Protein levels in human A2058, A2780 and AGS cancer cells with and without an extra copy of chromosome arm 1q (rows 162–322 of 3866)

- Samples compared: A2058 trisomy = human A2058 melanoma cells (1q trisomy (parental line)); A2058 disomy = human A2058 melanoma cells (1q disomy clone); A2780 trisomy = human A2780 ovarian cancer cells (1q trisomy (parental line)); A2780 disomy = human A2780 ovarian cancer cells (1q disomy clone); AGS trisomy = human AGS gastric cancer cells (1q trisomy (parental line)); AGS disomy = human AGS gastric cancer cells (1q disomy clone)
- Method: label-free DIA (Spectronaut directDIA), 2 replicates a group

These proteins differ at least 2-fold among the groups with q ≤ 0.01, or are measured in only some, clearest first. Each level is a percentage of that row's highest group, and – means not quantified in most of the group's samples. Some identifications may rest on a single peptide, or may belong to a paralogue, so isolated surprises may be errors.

gene,accession,A2058 trisomy,A2058 disomy,A2780 trisomy,A2780 disomy,AGS trisomy,AGS disomy
CASP1,P29466,5,100,–,<1,23,–
CD9,P21926,9,9,15,1,68,100
GSDME,O60443,39,100,38,36,34,3
SLC12A2,P55011,11,8,18,11,100,47
NAMPT,P43490,53,100,11,11,26,31
ACAA2,P42765,74,38,93,100,3,2
LMCD1,Q9NZU5,100,41,6,7,7,4
GPX2,P18283,–,2,–,–,100,24
P3H4,Q92791,94,100,48,44,6,9
GBP1,P32455,67,100,8,11,32,17
STAT1,P42224,75,100,54,72,6,8
HSD17B11,Q8NBQ5,72,100,47,39,5,5
GNE,Q9Y223,53,100,37,36,4,7
EPPK1,P58107,5,4,3,4,82,100
CD55,P08174,13,20,8,3,100,58
CYGB,Q8WWM9,63,100,–,–,–,<1
NUDT4,Q9NZJ9,13,8,13,11,52,100
SYNGR1,O43759,100,64,13,15,5,8
STXBP2,Q15833,11,20,17,27,100,96
PTK7,Q13308,19,8,69,52,74,100
GCH1,P30793,5,9,13,16,95,100
CRABP1,P29762,11,8,39,100,65,58
PNMA1,Q8ND90,8,20,76,100,88,70
TMEM63A,O94886,44,43,11,8,100,53
CGN,Q9P2M7,9,4,23,25,100,85
EPB41L1,Q9H4G0,12,12,9,6,100,96
THAP4,Q8WY91,73,100,26,30,<1,2
ANKRD36/ANKRD36C/ANKRD36B,A6QL64,2,–,–,–,67,100
DSC2,Q02487,–,–,3,–,56,100
LAMA5,O15230,11,28,16,18,80,100
SOCS2,O14508,12,6,73,100,81,56
INAVA,Q3KP66,7,4,14,7,100,67
RHPN2,Q8IUC4,12,10,16,23,85,100
CSPG4,Q6UVK1,100,26,19,10,19,4
PC,P11498,97,100,18,12,24,31
SEPTIN8,Q92599,63,50,11,17,98,100
ITGB4,P16144,10,8,18,12,100,92
NCEH1,Q6PIU2,20,96,5,8,74,100
FDXR,P22570,13,12,31,52,71,100
SQSTM1,Q13501,44,100,11,16,35,30
HPCAL1,P37235,28,100,8,11,16,15
ABLIM1,O14639,14,9,10,8,77,100
THEM4,Q5T1C6,100,46,1,3,58,33
HLA-B,P01889,9,46,8,14,66,100
PKP3,Q9Y446,6,8,12,4,95,100
SFN,P31947,3,2,3,<1,86,100
ACTN4,O43707,34,40,12,13,71,100
HIP1R,O75146,29,10,23,22,64,100
ARHGEF16,Q5VV41,7,13,9,15,82,100
PFKP,Q01813,54,71,13,24,100,98
NCF2,P19878,3,–,–,–,21,100
COL3A1,P02461,17,12,100,90,14,7
SPRY1,O43609,15,11,100,71,4,5
ANK3,Q12955,17,11,81,100,59,26
IGFBP5,P24593,100,38,3,3,7,6
PPT2,Q9UMR5,100,46,43,35,9,28
MMP14,P50281,45,100,2,2,32,40
TJP1,Q07157,20,13,40,46,94,100
ALDH5A1,P51649,25,9,63,78,97,100
CST3,P01034,8,13,7,12,100,98
BST2,Q10589,10,100,7,6,19,21
SAMHD1,Q9Y3Z3,11,17,21,34,87,100
PLEKHA5,Q9HAU0,100,42,9,51,59,57
ITGA6,P23229,35,18,14,11,91,100
TCIRG1,Q13488,81,100,11,12,36,37
MAP2,P11137,33,18,4,16,75,100
HK1,P19367,73,100,21,31,11,13
EZR,P15311,11,14,14,17,77,100
PLEKHG3,A1L390,27,15,11,8,95,100
IRF6,O14896,2,–,–,7,100,80
TLE3,Q04726,84,100,7,59,93,70
OAS1,P00973,6,29,–,–,76,100
ANXA4,P09525,21,18,13,17,100,94
VPS13C,Q709C8,37,41,11,56,100,83
TIMP3,P35625,87,100,8,7,9,10
ICAM1,P05362,63,100,6,30,63,83
ENG,P17813,47,100,–,3,–,54
TSPAN4,O14817,72,100,24,31,6,11
SEMA3E,O15041,–,–,1,100,–,–
PRSS8,Q16651,12,–,93,3,75,100
VAT1,Q99536,100,67,12,19,56,65
CADM4,Q8NFZ8,38,23,9,9,45,100
PARP14,Q460N5,17,23,9,13,66,100
BCAM,P50895,10,15,29,16,93,100
LY6G6C,O95867,12,–,–,4,23,100
DDAH2,O95865,14,20,19,13,96,100
EYA4,O95677,58,47,100,62,29,4
PRAF2,O60831,52,100,38,31,6,5
TSPAN18,Q96SJ8,–,100,–,2,–,–
CNN2,Q99439,13,17,46,47,90,100
CDH2,P19022,93,100,51,19,10,8
PRR15,Q8IV56,2,–,–,–,78,100
GGH,Q92820,36,32,10,13,30,100
ASPHD1,Q5U4P2,4,4,6,8,100,57
MAGEB2,O15479,46,100,2,–,–,–
LHFPL2,Q6ZUX7,63,100,11,8,12,8
ALDH2,P05091,16,9,30,33,100,75
SMTN,P53814,25,100,12,11,34,40
CAPN2,P17655,24,38,17,13,100,73
TSPAN14,Q8NG11,57,100,13,10,63,87
SHTN1,A0MZ66,76,30,9,8,100,75
WDR91,A4D1P6,100,41,13,17,18,13
SDCBP,O00560,100,86,12,16,43,46
PTPRE,P23469,–,100,–,4,14,22
PANX1,Q96RD7,58,79,22,5,67,100
MAP3K10,Q02779,6,12,–,–,100,77
CD59,P13987,61,100,7,10,51,82
PALM2AKAP2,Q9Y2D5,61,100,13,6,17,33
AP1G2,O75843,14,16,20,27,100,98
ASMTL,O95671,12,11,60,100,32,18
ETFB,P38117,96,100,82,79,16,16
FUT4,P22083,7,32,–,5,100,74
DTX3L,Q8TDB6,24,36,10,14,100,84
RAB27B,O00194,25,100,7,8,26,19
NEDD4L,Q96PU5,100,58,11,14,15,16
SARG,Q9BW04,5,5,4,11,100,77
PLEKHA2,Q9HB19,65,100,15,5,84,58
PDLIM4,P50479,100,99,4,–,51,72
ARHGEF40,Q8TER5,100,53,86,63,16,9
ISYNA1,Q9NPH2,35,32,84,100,2,2
TTC39C,Q8N584,66,100,–,5,37,31
H1-0,P07305,3,11,50,22,100,96
CRYBG2,Q8N1P7,3,10,2,27,70,100
PPP1R3D,O95685,35,23,100,72,5,7
TRIM21,P19474,16,31,13,21,90,100
CDKN1A,P38936,4,5,7,19,80,100
PPP1R2,P41236,15,14,15,16,58,100
HLA-A,P04439,39,59,8,10,80,100
RPL22L1,Q6P5R6,94,45,84,100,11,10
NME4,O00746,51,19,100,89,14,11
SH3BGRL,O75368,94,83,100,77,14,24
HSPG2,P98160,27,19,11,21,100,87
NNT,Q13423,100,57,17,11,17,15
FN1,P02751,44,100,7,8,12,13
WWTR1,Q9GZV5,100,74,28,45,9,11
ATP1B1,P05026,77,47,3,5,100,59
ACOT11,Q8WXI4,16,14,13,19,100,85
ZFP64,Q9NTW7,5,–,87,100,12,9
CDH10,Q9Y6N8,2,13,18,100,–,19
SPRY2,O43597,42,43,79,100,6,9
KLK14,Q9P0G3,34,45,3,34,21,100
HOXB9,P17482,19,10,100,68,5,17
CBR1,P16152,90,100,1,4,16,16
NIBAN2,Q96TA1,52,77,17,16,79,100
TMSB10,P63313,32,55,9,13,100,98
TMSB15A/TMSB15B,P0CG34,3,–,100,68,–,–
SFXN3,Q9BWM7,78,100,8,16,76,93
RRM2B,Q7LG56,13,14,22,34,100,95
NEO1,Q92859,11,–,100,69,10,12
PSMB9,P28065,47,100,19,65,19,11
ERAP2,Q6P179,56,100,12,6,40,44
DECR1,Q16698,99,100,29,30,20,15
CDC42BPG,Q6DT37,8,3,100,29,79,55
MCAM,P43121,100,42,2,3,3,14
LGALS3BP,Q08380,90,100,4,3,24,12
LRRC1,Q9BTT6,18,20,13,13,90,100
RTN2,O75298,7,13,100,57,7,7
ST3GAL6,Q9Y274,100,45,3,–,–,–
CTSD,P07339,38,55,16,21,93,100
AGRN,O00468,21,26,14,14,73,100
SPAG6,O75602,23,29,14,16,87,100